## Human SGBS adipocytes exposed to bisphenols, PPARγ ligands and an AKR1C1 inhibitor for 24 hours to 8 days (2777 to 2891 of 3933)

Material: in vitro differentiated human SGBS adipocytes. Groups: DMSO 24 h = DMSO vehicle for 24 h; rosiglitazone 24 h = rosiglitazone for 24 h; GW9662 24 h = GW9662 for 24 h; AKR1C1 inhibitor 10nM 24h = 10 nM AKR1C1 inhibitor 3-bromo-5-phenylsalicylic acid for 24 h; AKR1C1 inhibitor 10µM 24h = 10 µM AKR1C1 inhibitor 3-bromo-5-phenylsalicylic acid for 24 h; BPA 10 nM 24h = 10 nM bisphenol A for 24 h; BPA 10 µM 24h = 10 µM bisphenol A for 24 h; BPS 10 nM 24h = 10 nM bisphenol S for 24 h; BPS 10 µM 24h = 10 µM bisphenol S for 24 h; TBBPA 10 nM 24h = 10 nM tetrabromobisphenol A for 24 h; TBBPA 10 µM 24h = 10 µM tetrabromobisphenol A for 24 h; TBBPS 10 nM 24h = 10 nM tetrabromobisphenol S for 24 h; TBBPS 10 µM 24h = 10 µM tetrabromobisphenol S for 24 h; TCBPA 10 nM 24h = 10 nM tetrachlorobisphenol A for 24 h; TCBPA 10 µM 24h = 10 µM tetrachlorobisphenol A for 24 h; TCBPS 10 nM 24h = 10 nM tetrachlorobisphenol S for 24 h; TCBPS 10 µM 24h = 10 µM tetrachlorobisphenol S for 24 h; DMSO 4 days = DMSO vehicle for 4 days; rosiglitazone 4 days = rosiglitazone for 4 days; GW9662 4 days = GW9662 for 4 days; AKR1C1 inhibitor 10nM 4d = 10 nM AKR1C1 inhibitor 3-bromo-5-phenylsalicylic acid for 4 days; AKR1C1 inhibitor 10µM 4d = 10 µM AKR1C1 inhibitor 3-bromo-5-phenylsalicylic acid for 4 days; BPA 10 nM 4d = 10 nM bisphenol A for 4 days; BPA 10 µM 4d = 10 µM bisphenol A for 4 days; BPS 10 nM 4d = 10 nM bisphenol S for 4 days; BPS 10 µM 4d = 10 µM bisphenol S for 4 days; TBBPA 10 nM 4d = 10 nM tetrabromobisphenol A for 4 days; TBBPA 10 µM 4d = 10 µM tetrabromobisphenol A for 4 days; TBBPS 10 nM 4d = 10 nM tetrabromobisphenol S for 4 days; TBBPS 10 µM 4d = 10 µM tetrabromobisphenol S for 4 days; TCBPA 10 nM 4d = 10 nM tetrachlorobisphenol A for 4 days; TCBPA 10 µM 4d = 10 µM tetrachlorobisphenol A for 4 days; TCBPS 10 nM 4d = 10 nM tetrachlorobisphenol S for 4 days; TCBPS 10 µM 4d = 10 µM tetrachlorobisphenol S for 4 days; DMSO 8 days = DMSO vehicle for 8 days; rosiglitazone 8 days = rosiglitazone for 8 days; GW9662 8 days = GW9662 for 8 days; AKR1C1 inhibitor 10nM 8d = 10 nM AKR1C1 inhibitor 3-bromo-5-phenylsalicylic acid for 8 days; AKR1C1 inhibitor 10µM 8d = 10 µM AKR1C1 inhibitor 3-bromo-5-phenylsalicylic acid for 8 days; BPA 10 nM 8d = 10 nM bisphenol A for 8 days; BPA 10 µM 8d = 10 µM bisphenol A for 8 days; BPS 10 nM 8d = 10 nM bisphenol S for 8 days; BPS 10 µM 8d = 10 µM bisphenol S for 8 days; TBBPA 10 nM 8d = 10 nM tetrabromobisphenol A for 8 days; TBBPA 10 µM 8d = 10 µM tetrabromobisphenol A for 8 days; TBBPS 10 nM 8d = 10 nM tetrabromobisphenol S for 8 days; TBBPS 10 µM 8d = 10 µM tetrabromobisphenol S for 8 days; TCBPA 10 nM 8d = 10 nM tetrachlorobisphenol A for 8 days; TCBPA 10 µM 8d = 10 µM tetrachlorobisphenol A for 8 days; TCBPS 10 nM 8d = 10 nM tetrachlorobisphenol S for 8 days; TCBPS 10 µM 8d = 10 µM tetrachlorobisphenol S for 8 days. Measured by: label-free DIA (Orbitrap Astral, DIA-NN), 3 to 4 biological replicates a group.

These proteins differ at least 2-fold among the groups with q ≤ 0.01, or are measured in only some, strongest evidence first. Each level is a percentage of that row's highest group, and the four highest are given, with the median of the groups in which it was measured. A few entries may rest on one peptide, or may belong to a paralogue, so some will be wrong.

symbol	levels
SLC25A28	TBBPA 10 µM 8d (100), TCBPA 10 µM 8d (72), TCBPA 10 µM 4d (69), TBBPS 10 µM 8d (68), median of 51 (45)
RBM19	BPS 10 nM 24h (100), TCBPS 10 µM 24h (96), AKR1C1 inhibitor 10nM 24h (91), DMSO 24 h (89), median of 51 (57)
ABHD3	TCBPS 10 µM 8d (100), TCBPS 10 µM 4d (96), TBBPS 10 µM 4d (88), TCBPA 10 nM 24h (87), median of 51 (65)
NDUFA6	rosiglitazone 4 days (100), rosiglitazone 8 days (97), GW9662 4 days (95), TCBPS 10 µM 8d (94), median of 51 (85)
RIOK2	TBBPS 10 µM 24h (100), rosiglitazone 24 h (98), TBBPS 10 µM 4d (88), TCBPS 10 µM 24h (88), median of 51 (71)
TNFAIP3	TBBPA 10 µM 8d (100), TCBPA 10 µM 8d (88), TBBPA 10 µM 4d (76), BPA 10 nM 8d (66), median of 51 (51)
HOMEZ	TBBPS 10 nM 24h (100), TCBPA 10 nM 4d (90), TCBPS 10 µM 4d (90), rosiglitazone 24 h (88), median of 50 (75)
SLC17A5	TBBPA 10 µM 8d (100), BPA 10 µM 8d (81), BPA 10 nM 4d (76), BPA 10 µM 4d (75), median of 51 (64)
USP6NL	rosiglitazone 24 h (100), TBBPS 10 µM 8d (92), TBBPS 10 µM 4d (89), GW9662 8 days (89), median of 51 (74)
CCDC91	TBBPA 10 µM 8d (100), BPA 10 nM 24h (64), TBBPA 10 µM 4d (60), GW9662 24 h (58), median of 49 (43)
TSPY8/TSPY9/TSPY3/…	AKR1C1 inhibitor 10nM 8d (100), TCBPS 10 nM 8d (95), BPA 10 nM 8d (93), TBBPS 10 nM 8d (92), median of 51 (66)
CCNYL1	TBBPA 10 µM 8d (100), TBBPA 10 µM 4d (75), BPA 10 nM 8d (72), BPS 10 nM 8d (71), median of 51 (59)
ATP5PD	TCBPS 10 µM 4d (100), BPA 10 nM 24h (94), BPS 10 nM 4d (85), TBBPS 10 µM 4d (84), median of 51 (68)
CCS	BPA 10 nM 4d (100), TCBPA 10 nM 4d (90), TCBPS 10 µM 8d (85), BPS 10 nM 8d (84), median of 51 (55)
TMEM62	TCBPS 10 µM 8d (100), BPS 10 µM 4d (98), TBBPS 10 nM 8d (97), TCBPS 10 µM 4d (95), median of 51 (80)
SMIM13	DMSO 24 h (100), TBBPA 10 µM 8d (70), GW9662 24 h (58), rosiglitazone 24 h (55), median of 48 (30)
MIB2	TCBPS 10 nM 8d (100), BPA 10 nM 4d (98), TBBPS 10 nM 4d (95), TBBPA 10 nM 8d (95), median of 51 (83)
CNIH4	TBBPA 10 µM 8d (100), TCBPA 10 µM 8d (91), TCBPA 10 µM 4d (77), TBBPA 10 µM 4d (75), median of 51 (65)
STAR	BPA 10 µM 24h (100), rosiglitazone 4 days (99), TCBPS 10 nM 24h (93), TCBPA 10 nM 24h (91), median of 38 (48)
RFX5	DMSO 24 h (100), TCBPA 10 nM 4d (96), BPA 10 nM 24h (95), rosiglitazone 24 h (94), median of 51 (80)
PIGG	TCBPA 10 µM 4d (100), TCBPA 10 µM 8d (94), TCBPS 10 µM 24h (90), BPA 10 µM 4d (88), median of 51 (78)
SDHD	TCBPS 10 µM 8d (100), BPA 10 µM 24h (99), TBBPA 10 µM 24h (96), TCBPA 10 nM 24h (89), median of 51 (72)
METAP1D	TBBPA 10 nM 24h (100), rosiglitazone 8 days (98), TCBPA 10 µM 24h (94), TBBPA 10 µM 24h (91), median of 51 (71)
CTSB	BPA 10 nM 8d (100), BPA 10 µM 24h (95), BPS 10 nM 8d (93), DMSO 8 days (93), median of 51 (71)
COX6A1	TCBPA 10 µM 24h (100), rosiglitazone 8 days (94), TCBPA 10 nM 24h (74), BPS 10 nM 24h (72), median of 39 (30)
PAFAH1B2	TBBPS 10 µM 8d (100), TCBPS 10 µM 4d (85), BPS 10 µM 8d (83), TBBPS 10 µM 4d (83), median of 51 (63)
ZNF787	DMSO 24 h (100), TCBPS 10 nM 24h (87), GW9662 24 h (86), TCBPS 10 µM 24h (85), median of 51 (52)
MPV17L2	TCBPA 10 µM 8d (100), TBBPA 10 µM 8d (92), rosiglitazone 8 days (87), TCBPA 10 µM 4d (86), median of 51 (64)
RFC2	rosiglitazone 24 h (100), TBBPS 10 nM 4d (99), BPA 10 nM 24h (99), TCBPA 10 nM 4d (99), median of 51 (87)
MFAP1	BPS 10 nM 24h (100), TCBPS 10 µM 24h (100), BPA 10 nM 24h (93), AKR1C1 inhibitor 10nM 24h (91), median of 51 (62)
NDUFA1	rosiglitazone 8 days (100), DMSO 24 h (78), DMSO 8 days (51), rosiglitazone 4 days (49), median of 41 (33)
NDUFB5	DMSO 24 h (100), rosiglitazone 24 h (92), rosiglitazone 4 days (84), rosiglitazone 8 days (82), median of 51 (73)
RPS23	DMSO 24 h (100), rosiglitazone 24 h (99), GW9662 24 h (96), TBBPA 10 nM 4d (93), median of 51 (76)
RPL36A	TBBPS 10 µM 4d (100), BPS 10 µM 4d (99), AKR1C1 inhibitor 10nM 4d (97), TBBPS 10 nM 4d (95), median of 51 (85)
SURF6	AKR1C1 inhibitor 10µM 24h (100), AKR1C1 inhibitor 10nM 24h (95), BPS 10 nM 24h (83), TBBPA 10 µM 24h (78), median of 51 (57)
RBM47	TCBPS 10 µM 8d (100), rosiglitazone 8 days (99), BPS 10 µM 8d (95), TCBPS 10 µM 4d (85), median of 51 (67)
SULT1B1	TCBPS 10 µM 8d (100), rosiglitazone 8 days (92), rosiglitazone 4 days (84), AKR1C1 inhibitor 10µM 8d (74), median of 48 (46)
RAB6B	BPA 10 µM 8d (100), DMSO 8 days (99), BPS 10 µM 8d (91), AKR1C1 inhibitor 10µM 8d (88), median of 51 (72)
GAS2L3	rosiglitazone 24 h (100), rosiglitazone 8 days (84), rosiglitazone 4 days (79), TBBPA 10 nM 24h (51), median of 43 (28)
REEP2	rosiglitazone 8 days (100), TBBPS 10 µM 8d (93), TCBPS 10 µM 8d (57), TCBPS 10 µM 4d (52), median of 37 (35)
CRELD2	TCBPA 10 nM 4d (100), BPS 10 µM 4d (99), TBBPS 10 nM 4d (96), TBBPA 10 nM 4d (96), median of 51 (65)
RCL1	AKR1C1 inhibitor 10nM 24h (100), AKR1C1 inhibitor 10µM 24h (90), TBBPS 10 µM 24h (51), TBBPA 10 nM 24h (50), median of 51 (39)
EPN3	TCBPA 10 nM 8d (100), AKR1C1 inhibitor 10nM 8d (92), rosiglitazone 8 days (92), BPS 10 nM 8d (86), median of 48 (50)
LRRC17	AKR1C1 inhibitor 10nM 24h (100), TCBPS 10 nM 8d (80), GW9662 4 days (77), BPA 10 nM 8d (75), median of 51 (59)
TMEM184B	TCBPS 10 nM 24h (100), AKR1C1 inhibitor 10µM 24h (91), TBBPS 10 nM 24h (90), BPS 10 µM 24h (86), median of 51 (64)
MPG	TCBPA 10 µM 8d (100), TCBPA 10 nM 24h (94), AKR1C1 inhibitor 10µM 24h (91), TBBPA 10 µM 24h (88), median of 51 (70)
AMD1	TCBPA 10 nM 24h (100), rosiglitazone 24 h (90), TBBPA 10 µM 24h (90), BPA 10 µM 4d (79), median of 48 (56)
ATG4A	TCBPS 10 µM 8d (100), TCBPA 10 nM 8d (98), TBBPS 10 µM 4d (96), TBBPA 10 nM 8d (94), median of 51 (73)
SNX16	TBBPS 10 µM 8d (100), rosiglitazone 8 days (100), rosiglitazone 4 days (92), rosiglitazone 24 h (90), median of 51 (66)
MRPS18C	rosiglitazone 8 days (100), TCBPS 10 µM 8d (94), rosiglitazone 4 days (92), AKR1C1 inhibitor 10µM 4d (91), median of 51 (74)
TMEM101	rosiglitazone 8 days (100), BPA 10 µM 24h (94), GW9662 24 h (92), TCBPA 10 µM 24h (79), median of 51 (61)
SLC35A3	TBBPA 10 µM 8d (100), TBBPA 10 µM 4d (65), TCBPA 10 µM 8d (64), TCBPS 10 µM 8d (58), median of 51 (46)
TOM1	TCBPA 10 nM 4d (100), BPA 10 nM 4d (100), DMSO 4 days (96), GW9662 4 days (92), median of 51 (68)
MBD4	TBBPA 10 µM 4d (100), TCBPA 10 µM 8d (77), TCBPA 10 µM 4d (64), TCBPA 10 nM 24h (63), median of 48 (31)
DYNC1I1	TBBPA 10 µM 8d (100), TCBPA 10 µM 8d (97), TCBPA 10 µM 4d (81), BPS 10 nM 4d (76), median of 51 (63)
AP4S1	TBBPA 10 µM 8d (100), TBBPA 10 µM 4d (97), TCBPA 10 µM 8d (94), AKR1C1 inhibitor 10nM 8d (91), median of 51 (72)
MCL1	GW9662 4 days (100), TCBPA 10 µM 8d (97), TBBPS 10 µM 4d (91), GW9662 24 h (85), median of 51 (69)
GBA2	DMSO 24 h (100), rosiglitazone 24 h (98), rosiglitazone 4 days (91), GW9662 24 h (89), median of 51 (75)
CTNNAL1	TCBPS 10 nM 4d (100), AKR1C1 inhibitor 10nM 4d (97), BPS 10 nM 4d (97), TCBPA 10 nM 8d (96), median of 51 (80)
FABP9	DMSO 24 h (100), rosiglitazone 24 h (78), TCBPS 10 µM 4d (73), rosiglitazone 8 days (73), median of 50 (40)
HTRA2	rosiglitazone 8 days (100), TBBPS 10 µM 8d (86), DMSO 24 h (80), rosiglitazone 24 h (78), median of 51 (59)
PCYOX1L	TBBPA 10 µM 8d (100), TBBPA 10 µM 4d (71), BPS 10 nM 24h (70), TBBPA 10 µM 24h (67), median of 51 (57)
PABIR1	DMSO 24 h (100), rosiglitazone 8 days (99), rosiglitazone 4 days (92), TBBPS 10 µM 4d (89), median of 51 (61)
C5orf24	TBBPA 10 nM 24h (100), rosiglitazone 4 days (97), DMSO 24 h (93), TCBPS 10 nM 24h (80), median of 47 (29)
SNU13	AKR1C1 inhibitor 10µM 24h (100), AKR1C1 inhibitor 10nM 24h (98), TCBPS 10 µM 24h (71), TCBPS 10 nM 24h (71), median of 51 (55)
FASTKD3	AKR1C1 inhibitor 10µM 8d (100), AKR1C1 inhibitor 10nM 8d (99), BPS 10 µM 8d (91), TCBPS 10 µM 8d (91), median of 50 (65)
GLO1	TCBPS 10 nM 8d (100), TBBPS 10 nM 8d (97), AKR1C1 inhibitor 10nM 8d (94), TBBPA 10 nM 8d (94), median of 51 (76)
SUMO3	BPS 10 nM 4d (100), TCBPS 10 nM 24h (89), TBBPS 10 nM 4d (89), BPS 10 µM 4d (87), median of 51 (62)
S100A11	TCBPA 10 nM 4d (100), TBBPA 10 µM 4d (98), TBBPA 10 nM 4d (95), BPS 10 µM 4d (93), median of 51 (63)
SIRT4	TBBPS 10 nM 8d (100), BPS 10 µM 8d (100), AKR1C1 inhibitor 10nM 4d (97), BPS 10 nM 8d (93), median of 50 (70)
NHEJ1	TBBPA 10 nM 24h (100), BPA 10 µM 24h (99), GW9662 8 days (98), BPA 10 nM 4d (97), median of 51 (79)
TNFSF4	TBBPA 10 µM 8d (100), TCBPA 10 µM 8d (65), TCBPA 10 µM 4d (65), AKR1C1 inhibitor 10nM 4d (61), median of 51 (45)
ENC1	AKR1C1 inhibitor 10nM 8d (100), GW9662 8 days (96), AKR1C1 inhibitor 10nM 24h (86), TBBPA 10 nM 8d (85), median of 49 (63)
JAG1	AKR1C1 inhibitor 10nM 8d (100), BPA 10 µM 8d (90), TCBPA 10 nM 8d (87), BPA 10 nM 8d (87), median of 51 (69)
MTRR	TCBPS 10 nM 24h (100), TCBPS 10 µM 24h (96), TBBPS 10 µM 24h (92), rosiglitazone 24 h (92), median of 51 (79)
PSME3IP1	TCBPS 10 nM 24h (100), GW9662 24 h (93), rosiglitazone 24 h (92), DMSO 24 h (90), median of 51 (55)
RAB11FIP1	AKR1C1 inhibitor 10µM 8d (100), AKR1C1 inhibitor 10nM 8d (82), BPS 10 µM 8d (78), TBBPS 10 µM 8d (75), median of 51 (53)
KCNAB2	TBBPA 10 µM 8d (100), rosiglitazone 24 h (75), BPA 10 nM 24h (75), TCBPA 10 nM 24h (71), median of 51 (44)
RENBP	TBBPA 10 µM 8d (100), TCBPA 10 µM 8d (66), BPA 10 µM 8d (34), DMSO 4 days (27), median of 13 (22)
LSM8	TBBPA 10 µM 8d (100), DMSO 4 days (70), TCBPA 10 µM 8d (68), AKR1C1 inhibitor 10nM 24h (63), median of 51 (44)
CD68	rosiglitazone 24 h (100), TBBPA 10 µM 24h (94), GW9662 24 h (90), BPA 10 µM 24h (88), median of 51 (75)
VAV2	TBBPA 10 µM 8d (100), BPS 10 nM 8d (82), TCBPA 10 µM 8d (80), BPA 10 nM 8d (78), median of 51 (66)
S100A16	TBBPS 10 µM 8d (100), TCBPS 10 nM 8d (92), BPS 10 µM 4d (88), TCBPS 10 µM 4d (86), median of 51 (71)
PARP10	TBBPA 10 µM 4d (100), rosiglitazone 4 days (99), TBBPA 10 nM 4d (99), AKR1C1 inhibitor 10nM 4d (97), median of 51 (88)
ABCD4	TCBPA 10 µM 8d (100), TBBPA 10 µM 8d (94), BPS 10 nM 8d (75), TBBPS 10 µM 8d (73), median of 51 (64)
ARL6IP6	DMSO 24 h (100), TBBPA 10 µM 8d (82), GW9662 24 h (72), AKR1C1 inhibitor 10nM 24h (70), median of 51 (43)
PSMG2	TBBPA 10 µM 8d (100), TCBPA 10 µM 8d (74), DMSO 8 days (71), TBBPA 10 µM 4d (70), median of 51 (60)
RBM4B	DMSO 24 h (100), BPA 10 nM 24h (99), TBBPA 10 µM 24h (99), BPS 10 nM 24h (97), median of 51 (75)
RNF5	rosiglitazone 8 days (100), TCBPS 10 µM 8d (94), AKR1C1 inhibitor 10µM 8d (85), BPS 10 µM 8d (82), median of 51 (56)
HLA-DMA	rosiglitazone 8 days (100), rosiglitazone 24 h (84), rosiglitazone 4 days (78), TBBPS 10 µM 24h (68), median of 35 (35)
MGAT4B	BPA 10 µM 8d (100), BPA 10 nM 8d (91), DMSO 8 days (88), BPS 10 nM 8d (87), median of 51 (72)
STK35	TBBPS 10 µM 24h (100), TCBPS 10 nM 24h (88), rosiglitazone 24 h (84), TBBPA 10 µM 4d (69), median of 43 (46)
BTN2A1	TBBPA 10 µM 8d (100), DMSO 24 h (72), TCBPA 10 µM 4d (68), GW9662 24 h (66), median of 51 (53)
PDSS1	rosiglitazone 8 days (100), rosiglitazone 4 days (83), TCBPS 10 µM 4d (82), TBBPS 10 µM 4d (80), median of 51 (65)
FMO5	BPA 10 µM 8d (100), AKR1C1 inhibitor 10nM 4d (76), TBBPS 10 nM 24h (75), TBBPS 10 nM 4d (71), median of 50 (52)
WDR46	AKR1C1 inhibitor 10µM 24h (100), AKR1C1 inhibitor 10nM 24h (88), DMSO 24 h (67), TCBPS 10 nM 24h (55), median of 51 (30)
DGKZ	DMSO 24 h (100), rosiglitazone 8 days (100), rosiglitazone 4 days (93), TCBPS 10 nM 4d (92), median of 51 (78)
TRAM2	TCBPA 10 µM 24h (100), GW9662 24 h (98), AKR1C1 inhibitor 10nM 24h (94), BPA 10 µM 8d (92), median of 51 (65)
DERPC	DMSO 24 h (100), rosiglitazone 4 days (92), AKR1C1 inhibitor 10µM 8d (89), rosiglitazone 24 h (86), median of 51 (68)
MPHOSPH6	BPS 10 nM 24h (100), BPA 10 µM 24h (99), DMSO 24 h (99), TBBPS 10 nM 24h (96), median of 51 (72)
SLC24A2	TBBPA 10 µM 8d (100), rosiglitazone 8 days (83), TBBPS 10 µM 8d (58), TBBPS 10 µM 4d (52), median of 8 (39)
TGFBR1	TCBPA 10 µM 4d (100), TCBPA 10 nM 24h (89), TBBPA 10 µM 4d (83), GW9662 24 h (80), median of 51 (67)
CFDP1	TCBPA 10 µM 8d (100), TBBPA 10 µM 8d (97), DMSO 4 days (84), TCBPS 10 µM 24h (84), median of 51 (60)
ADGRA2	TBBPA 10 µM 4d (100), TCBPA 10 µM 8d (86), TBBPA 10 µM 8d (85), BPS 10 nM 8d (83), median of 51 (64)
YIPF3	TCBPA 10 nM 24h (100), TBBPS 10 µM 24h (91), TCBPA 10 µM 8d (90), BPA 10 nM 24h (88), median of 51 (76)
LRP1B	rosiglitazone 24 h (100), DMSO 24 h (94), DMSO 4 days (76), rosiglitazone 4 days (72), median of 51 (48)
CSNK2B	BPA 10 µM 24h (100), TBBPS 10 µM 4d (97), TBBPS 10 µM 8d (92), TBBPA 10 nM 24h (91), median of 51 (70)
SUN1	AKR1C1 inhibitor 10µM 24h (100), AKR1C1 inhibitor 10nM 24h (99), TBBPS 10 nM 24h (66), BPS 10 nM 24h (66), median of 51 (51)
NOTCH3	TCBPA 10 µM 8d (100), TCBPA 10 nM 8d (81), TCBPA 10 µM 4d (78), AKR1C1 inhibitor 10nM 8d (78), median of 51 (63)
DAP	TBBPA 10 µM 8d (100), TBBPS 10 µM 8d (79), BPA 10 nM 24h (78), GW9662 24 h (69), median of 51 (44)
HGH1	BPA 10 µM 24h (100), TBBPA 10 µM 24h (79), BPA 10 nM 24h (76), TCBPA 10 nM 24h (74), median of 51 (41)
EEF1D	TBBPA 10 µM 8d (100), GW9662 24 h (97), DMSO 4 days (92), DMSO 24 h (91), median of 51 (61)
POLR3K	TCBPS 10 µM 24h (100), TBBPS 10 nM 24h (93), DMSO 24 h (81), BPA 10 µM 24h (79), median of 47 (54)
TTC7A	BPA 10 nM 8d (100), AKR1C1 inhibitor 10nM 8d (98), BPS 10 nM 8d (96), DMSO 8 days (91), median of 51 (66)
DLG5	BPA 10 nM 4d (100), BPA 10 µM 8d (99), TCBPS 10 nM 24h (91), DMSO 24 h (90), median of 51 (80)